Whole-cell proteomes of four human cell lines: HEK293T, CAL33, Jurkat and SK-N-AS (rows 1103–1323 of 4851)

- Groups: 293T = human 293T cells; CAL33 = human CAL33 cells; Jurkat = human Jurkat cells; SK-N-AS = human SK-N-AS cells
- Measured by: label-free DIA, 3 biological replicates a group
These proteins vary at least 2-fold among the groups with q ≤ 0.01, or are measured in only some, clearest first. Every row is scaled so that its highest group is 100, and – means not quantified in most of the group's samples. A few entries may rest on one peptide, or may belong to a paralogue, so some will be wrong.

Gene	Protein id	Protein name	293T	CAL33	Jurkat	SK-N-AS
CMBL	Q96DG6	Carboxymethylenebutenolidase homolog	100	54	7	20
CDC42EP1	Q00587	Cdc42 effector protein 1	53	100	19	6
FAM171A2	A8MVW0	Protein FAM171A2	100	12	51	75
LAMC1	P11047	Laminin subunit gamma-1	39	61	12	100
CHD3	Q12873	Chromodomain-helicase-DNA-binding protein 3	43	51	100	24
PRRC2B	Q5JSZ5	Protein PRRC2B	93	100	31	64
MVP	Q14764	Major vault protein	24	100	9	97
LARS2	Q15031	Leucine--tRNA ligase, mitochondrial	100	38	77	29
EZH2	Q15910	Histone-lysine N-methyltransferase EZH2	53	34	100	21
USP33	Q8TEY7	Ubiquitin carboxyl-terminal hydrolase 33	100	70	19	55
NT5DC2	Q9H857	5'-nucleotidase domain-containing protein 2	100	23	83	33
DNAJB2	P25686	DnaJ homolog subfamily B member 2	15	100	31	24
PCDHGA11	Q9Y5H2	Protocadherin gamma-A11	2	5	–	100
HPF1	Q9NWY4	Histone PARylation factor 1	56	23	100	54
ADGRE2	Q9UHX3	Adhesion G protein-coupled receptor E2	7	100	40	37
VSNL1	P62760	Visinin-like protein 1	5	100	24	21
ARMC12	Q5T9G4	Armadillo repeat-containing protein 12	9	100	7	31
TRIAP1	O43715	TP53-regulated inhibitor of apoptosis 1	100	17	76	31
SLC7A11	Q9UPY5	Cystine/glutamate transporter	9	100	12	42
TPST1	O60507	Protein-tyrosine sulfotransferase 1	11	5	–	100
BICD1	Q96G01	Protein bicaudal D homolog 1	19	32	100	33
RBMS1	P29558	RNA-binding motif, single-stranded-interacting protein 1	39	100	26	86
CTSD	P07339	Cathepsin D	23	100	39	50
RAB31	Q13636	Ras-related protein Rab-31	27	100	17	35
ABL2	P42684	Tyrosine-protein kinase ABL2	70	27	35	100
MVB12B	Q9H7P6	Multivesicular body subunit 12B	25	–	100	10
PDE3A	Q14432	cGMP-inhibited 3',5'-cyclic phosphodiesterase 3A	3	16	25	100
XPO7	Q9UIA9	Exportin-7	28	71	99	100
APPL1	Q9UKG1	DCC-interacting protein 13-alpha	61	29	100	36
NEK7	Q8TDX7	Serine/threonine-protein kinase Nek7	22	37	100	28
LDLR	P01130	Low-density lipoprotein receptor	26	100	38	41
KIF15	Q9NS87	Kinesin-like protein KIF15	28	23	100	28
C12orf57	Q99622	Protein C10	22	39	76	100
SLC30A6	Q6NXT4	Zinc transporter 6	49	68	20	100
KPNA2	P52292	Importin subunit alpha-1	100	26	42	44
ARHGAP29	Q52LW3	Rho GTPase-activating protein 29	13	100	–	21
TEX30	Q5JUR7	Testis-expressed protein 30	16	17	100	31
SLC23A2	Q9UGH3	Solute carrier family 23 member 2	53	100	30	13
SERINC3	Q13530	Serine incorporator 3	20	100	24	20
CYTH1	Q15438	Cytohesin-1	20	34	100	76
LPCAT2	Q7L5N7	Lysophosphatidylcholine acyltransferase 2	39	100	13	–
HLA-A	P04439	HLA class I histocompatibility antigen, A alpha chain	35	22	100	61
ACAD8	Q9UKU7	Isobutyryl-CoA dehydrogenase, mitochondrial	24	32	100	23
MMP2	P08253	72 kDa type IV collagenase	3	18	–	100
MANBAL	Q9NQG1	Protein MANBAL	52	24	8	100
EEPD1	Q7L9B9	Endonuclease/exonuclease/phosphatase family domain-containing protein 1	85	100	59	16
ZBTB4	Q9P1Z0	Zinc finger and BTB domain-containing protein 4	–	100	67	4
PVR	P15151	Poliovirus receptor	54	100	16	50
BMP1	P13497	Bone morphogenetic protein 1	5	65	–	100
JMJD4	Q9H9V9	2-oxoglutarate and iron-dependent oxygenase JMJD4	100	19	35	29
USP19	O94966	Ubiquitin carboxyl-terminal hydrolase 19	100	38	67	25
C8orf82	Q6P1X6	UPF0598 protein C8orf82	27	100	35	68
TAPBP	O15533	Tapasin	18	100	98	39
TRIP10	Q15642	Cdc42-interacting protein 4	57	99	14	100
MTR	Q99707	Methionine synthase	100	24	53	80
ASAP1	Q9ULH1	Arf-GAP with SH3 domain, ANK repeat and PH domain-containing protein 1	25	48	22	100
GPCPD1	Q9NPB8	Glycerophosphocholine phosphodiesterase GPCPD1	62	100	29	19
CTSH	P09668	Pro-cathepsin H	50	100	8	14
CDC7	O00311	Cell division cycle 7-related protein kinase	100	19	46	25
NOTCH3	Q9UM47	Neurogenic locus notch homolog protein 3	19	100	66	40
SPECC1L	Q69YQ0	Cytospin-A	97	100	22	61
TAPT1	Q6NXT6	Transmembrane anterior posterior transformation protein 1 homolog	19	43	100	52
ATAD3B	Q5T9A4	ATPase family AAA domain-containing protein 3B	100	32	20	29
GLUL	P15104	Glutamine synthetase	91	22	100	34
DCP1A	Q9NPI6	mRNA-decapping enzyme 1A	91	20	100	37
MINK1	Q8N4C8	Misshapen-like kinase 1	20	100	14	14
MAP7	Q14244	Ensconsin	10	100	3	–
GALNT7	Q86SF2	N-acetylgalactosaminyltransferase 7	27	100	51	85
LRRC40	Q9H9A6	Leucine-rich repeat-containing protein 40	100	38	27	63
MTNAP1	Q9BSJ5	Mitochondrial nucleoid-associated protein 1	79	15	28	100
SERPINB2	P05120	Plasminogen activator inhibitor 2	–	100	16	69
ACADS	P16219	Short-chain specific acyl-CoA dehydrogenase, mitochondrial	35	23	100	23
PLEKHA5	Q9HAU0	Pleckstrin homology domain-containing family A member 5	47	67	18	100
RTN4	Q9NQC3	Reticulon-4	27	67	65	100
CD2	P06729	T-cell surface antigen CD2	–	5	100	–
PTMS	P20962	Parathymosin	30	46	12	100
FAT2	Q9NYQ8	Protocadherin Fat 2	7	100	11	12
NKRF	O15226	NF-kappa-B-repressing factor	100	31	42	39
ITPRIPL2	Q3MIP1	Inositol 1,4,5-trisphosphate receptor-interacting protein-like 2	8	100	–	22
NPEPL1	Q8NDH3	Probable aminopeptidase NPEPL1	9	100	6	35
INF2	Q27J81	Inverted formin-2	27	100	49	75
CDYL	Q9Y232	Chromodomain Y-like protein	32	100	24	20
KATNIP	O60303	Katanin-interacting protein	37	100	8	14
CCDC9B	Q6ZUT6	Coiled-coil domain-containing protein 9B	7	45	–	100
TNS3	Q68CZ2	Tensin-3	8	100	5	11
CLUH	O75153	Clustered mitochondria protein homolog	75	100	55	31
RBP1	A0A0A0MQT0	Retinol binding protein 1, cellular	34	15	26	100
RHPN2	Q8IUC4	Rhophilin-2	16	100	20	30
GXYLT2	A0PJZ3	Glucoside xylosyltransferase 2	7	–	100	25
SLC39A1	Q9NY26	Zinc transporter ZIP1	65	61	16	100
CNDP2	Q96KP4	Cytosolic non-specific dipeptidase	29	74	100	89
TOR1AIP2	Q8NFQ8	Torsin-1A-interacting protein 2	44	41	24	100
SLC25A15	Q9Y619	Mitochondrial ornithine transporter 1	38	37	16	100
ELOVL5	Q9NYP7	Very long chain fatty acid elongase 5	21	50	100	30
SOWAHC	Q53LP3	Ankyrin repeat domain-containing protein SOWAHC	12	100	13	32
RAP1GAP2	Q684P5	Rap1 GTPase-activating protein 2	11	15	100	20
ERC1	Q8IUD2	ELKS/Rab6-interacting/CAST family member 1	48	67	27	100
F2R	P25116	Proteinase-activated receptor 1	7	–	–	100
RALB	P11234	Ras-related protein Ral-B	34	100	24	88
PLIN3	O60664	Perilipin-3	27	67	35	100
KIFBP	Q96EK5	KIF-binding protein	100	42	24	39
PIKFYVE	Q9Y2I7	1-phosphatidylinositol 3-phosphate 5-kinase	35	28	100	38
ZBTB10	Q96DT7	Zinc finger and BTB domain-containing protein 10	100	19	25	36
SBF1	O95248	Myotubularin-related protein 5	46	55	100	24
PCBD1	P61457	Pterin-4-alpha-carbinolamine dehydratase	100	30	18	47
TRAFD1	O14545	TRAF-type zinc finger domain-containing protein 1	72	100	23	46
PTPRK	Q15262	Receptor-type tyrosine-protein phosphatase kappa	23	100	41	79
CD1B	P29016	T-cell surface glycoprotein CD1b	–	–	100	7
TTL	Q8NG68	Tubulin--tyrosine ligase	58	32	24	100
GK	P32189	Glycerol kinase	88	24	47	100
ATP6V0A2	Q9Y487	V-type proton ATPase 116 kDa subunit a 2	55	20	59	100
PIK3CA	P42336	Phosphatidylinositol 4,5-bisphosphate 3-kinase catalytic subunit alpha isoform	13	40	100	75
SMYD4	Q8IYR2	Protein-lysine N-methyltransferase SMYD4	50	100	78	8
ATAD5	Q96QE3	ATPase family AAA domain-containing protein 5	100	55	96	13
CD248	Q9HCU0	Endosialin	–	8	–	100
ARMC10	Q8N2F6	Armadillo repeat-containing protein 10	22	66	53	100
FLAD1	Q8NFF5	FAD synthase	62	37	26	100
HS1BP3	Q53T59	HCLS1-binding protein 3	100	45	25	78
PJA2	O43164	E3 ubiquitin-protein ligase Praja-2	90	24	100	74
PPP6R2	O75170	Serine/threonine-protein phosphatase 6 regulatory subunit 2	55	49	100	19
FAHD2A	Q96GK7	Oxaloacetate tautomerase FAHD2A, mitochondrial	49	34	100	26
PKN3	Q6P5Z2	Serine/threonine-protein kinase N3	100	12	–	30
ATN1	P54259	Atrophin-1	30	68	16	100
TPRN	Q4KMQ1	Taperin	59	100	19	43
FBXL18	Q96ME1	F-box/LRR-repeat protein 18	28	92	28	100
TRIP6	Q15654	Thyroid receptor-interacting protein 6	46	100	18	66
LGALS9	O00182	Galectin-9	72	18	100	27
FOXC1	Q12948	Forkhead box protein C1	100	20	4	10
LATS1	O95835	Serine/threonine-protein kinase LATS1	100	55	25	22
SEPTIN11	Q9NVA2	Septin-11	60	47	26	100
CLOCK	O15516	Circadian locomoter output cycles protein kaput	14	100	5	26
NCAPH2	Q6IBW4	Condensin-2 complex subunit H2	71	61	100	26
OSTF1	Q92882	Osteoclast-stimulating factor 1	37	100	99	30
DDAH2	O95865	Putative hydrolase DDAH2	18	25	35	100
TEP1	Q99973	Telomerase protein component 1	15	100	11	63
PPCS	Q9HAB8	Phosphopantothenate--cysteine ligase	27	100	48	58
HPSE	Q9Y251	Heparanase	7	100	–	63
CLEC2B	Q92478	C-type lectin domain family 2 member B	6	100	33	19
CTTNBP2NL	Q9P2B4	CTTNBP2 N-terminal-like protein	73	91	17	100
EPS8L2	Q9H6S3	Epidermal growth factor receptor kinase substrate 8-like protein 2	23	100	10	10
AURKB	Q96GD4	Aurora kinase B	100	63	100	27
MTCL2	O94964	Microtubule cross-linking factor 2	22	100	23	48
HAPLN1	P10915	Hyaluronan and proteoglycan link protein 1	54	36	18	100
PCF11	O94913	Pre-mRNA cleavage complex 2 protein Pcf11	67	50	100	24
TBCD	Q9BTW9	Tubulin-specific chaperone D	39	30	61	100
RASA3	Q14644	Ras GTPase-activating protein 3	20	–	100	9
TATDN3	Q17R31	Deoxyribonuclease TATDN3	82	24	100	30
PRDX4	Q13162	Peroxiredoxin-4	100	42	28	69
EXTL2	Q9UBQ6	Exostosin-like 2	12	–	15	100
NAGA	P17050	Alpha-N-acetylgalactosaminidase	18	60	100	42
VPS26C	O14972	Vacuolar protein sorting-associated protein 26C	65	15	72	100
CLPB	Q9H078	Mitochondrial disaggregase	100	46	83	31
SLC9A1	P19634	Sodium/hydrogen exchanger 1	18	100	14	29
CADM1	Q9BY67	Cell adhesion molecule 1	100	–	11	84
VIP	P01282	VIP peptides	5	20	35	100
DCTPP1	Q9H773	dCTP pyrophosphatase 1	100	43	25	33
PAAF1	Q9BRP4	Proteasomal ATPase-associated factor 1	56	41	100	21
RESF1	Q9HCM1	Retroelement silencing factor 1	11	30	100	10
COQ7	Q99807	NADPH-dependent 3-demethoxyubiquinone 3-hydroxylase, mitochondrial	67	100	14	45
GINS3	Q9BRX5	DNA replication complex GINS protein PSF3	100	32	83	33
CCDC25	Q86WR0	Coiled-coil domain-containing protein 25	53	26	84	100
NT5C3B	Q969T7	7-methylguanosine phosphate-specific 5'-nucleotidase	100	36	38	24
OSBPL5	Q9H0X9	Oxysterol-binding protein-related protein 5	9	43	100	52
KATNB1	Q9BVA0	Katanin p80 WD40 repeat-containing subunit B1	54	25	100	38
IDH1	O75874	Isocitrate dehydrogenase [NADP] cytoplasmic	38	100	31	62
CHMP3	Q9Y3E7	Charged multivesicular body protein 3	52	100	21	75
TBC1D23	Q9NUY8	TBC1 domain family member 23	55	100	22	71
MARCKSL1	P49006	MARCKS-related protein	100	10	54	94
ERAP2	Q6P179	Endoplasmic reticulum aminopeptidase 2	7	82	100	10
GGH	Q92820	Gamma-glutamyl hydrolase	50	25	100	42
FECH	P22830	Ferrochelatase, mitochondrial	32	25	100	57
IFT27	Q9BW83	Intraflagellar transport protein 27 homolog	100	50	48	21
MT1X	P80297	Metallothionein-1X	8	100	22	8
PAIP2B	Q9ULR5	Polyadenylate-binding protein-interacting protein 2B	100	14	46	15
FOXN3/FOXN2	O00409	Forkhead box protein N3	20	7	100	29
ABRACL	Q9P1F3	Costars family protein ABRACL	23	31	100	19
GRAMD1A	Q96CP6	Protein Aster-A	72	15	89	100
POR	P16435	NADPH--cytochrome P450 reductase	73	100	30	66
STOM	P27105	Stomatin	19	100	16	10
SLC25A24	Q6NUK1	Mitochondrial adenyl nucleotide antiporter SLC25A24	43	70	24	100
FLVCR1	Q9Y5Y0	Choline/ethanolamine transporter FLVCR1	79	41	18	100
PC	P11498	Pyruvate carboxylase, mitochondrial	29	100	39	42
CMC4	P56277	Cx9C motif-containing protein 4	100	83	17	18
CDT1	Q9H211	DNA replication factor Cdt1	46	37	100	9
MOB3A	Q96BX8	MOB kinase activator 3A	27	55	100	25
ATP2C1	P98194	Calcium-transporting ATPase type 2C member 1	25	100	29	54
TARS2	Q9BW92	Threonine--tRNA ligase, mitochondrial	100	30	36	70
METTL16	Q86W50	RNA N(6)-adenosine-methyltransferase METTL16	58	57	100	27
PMS1	P54277	PMS1 protein homolog 1	17	54	100	77
MORC2	Q9Y6X9	ATPase MORC2	50	100	21	73
MRI1	Q9BV20	Methylthioribose-1-phosphate isomerase	100	36	23	43
CLIP2	Q9UDT6	CAP-Gly domain-containing linker protein 2	9	87	13	100
RCHY1	Q96PM5	RING finger and CHY zinc finger domain-containing protein 1	100	19	78	45
PHC3	Q8NDX5	Polyhomeotic-like protein 3	26	100	60	47
MTHFD2	P13995	Bifunctional methylenetetrahydrofolate dehydrogenase/cyclohydrolase, mitochondrial	65	52	100	30
B4GAT1	O43505	Beta-1,4-glucuronyltransferase 1	100	16	25	22
BIN3	Q9NQY0	Bridging integrator 3	19	38	25	100
RAPGEF1	Q13905	Rap guanine nucleotide exchange factor 1	37	59	100	11
MAN2B2	Q9Y2E5	Epididymis-specific alpha-mannosidase	16	7	100	34
CD46	P15529	Membrane cofactor protein	28	100	22	41
MAFK	O60675	Transcription factor MafK	17	72	100	40
PRUNE2	Q8WUY3	Protein prune homolog 2	–	–	4	100
GBP1	P32455	Guanylate-binding protein 1	4	100	42	42
NECTIN3	Q9NQS3	Nectin-3	15	8	–	100
MCM9	Q9NXL9	DNA helicase MCM9	100	33	10	65
SATB2	Q9UPW6	DNA-binding protein SATB2	100	–	7	30
DUSP3	P51452	Dual specificity protein phosphatase 3	94	76	26	100
ZNF48	Q96MX3	Zinc finger protein 48	100	9	70	82
VRK1	Q99986	Serine/threonine-protein kinase VRK1	46	33	100	29
CAPZA2	P47755	F-actin-capping protein subunit alpha-2	31	67	67	100
VPS26B	Q4G0F5	Vacuolar protein sorting-associated protein 26B	30	32	100	27
NAMPT	P43490	Nicotinamide phosphoribosyltransferase	38	54	33	100
PPP4R4	Q6NUP7	Serine/threonine-protein phosphatase 4 regulatory subunit 4	7	100	–	–
CEP131	Q9UPN4	Centrosomal protein of 131 kDa	53	29	86	100
NPEPPS	P55786	Puromycin-sensitive aminopeptidase	81	61	28	100
GATA4	P43694	Transcription factor GATA-4	38	8	38	100
SLC4A2	P04920	Anion exchange protein 2	100	58	24	88
TOR1B	O14657	Torsin-1B	24	64	30	100
NUDCD3	Q8IVD9	NudC domain-containing protein 3	31	75	25	100
PFKM	P08237	ATP-dependent 6-phosphofructokinase, muscle type	56	72	27	100
TPD52L1	Q16890	Tumor protein D53	10	100	–	18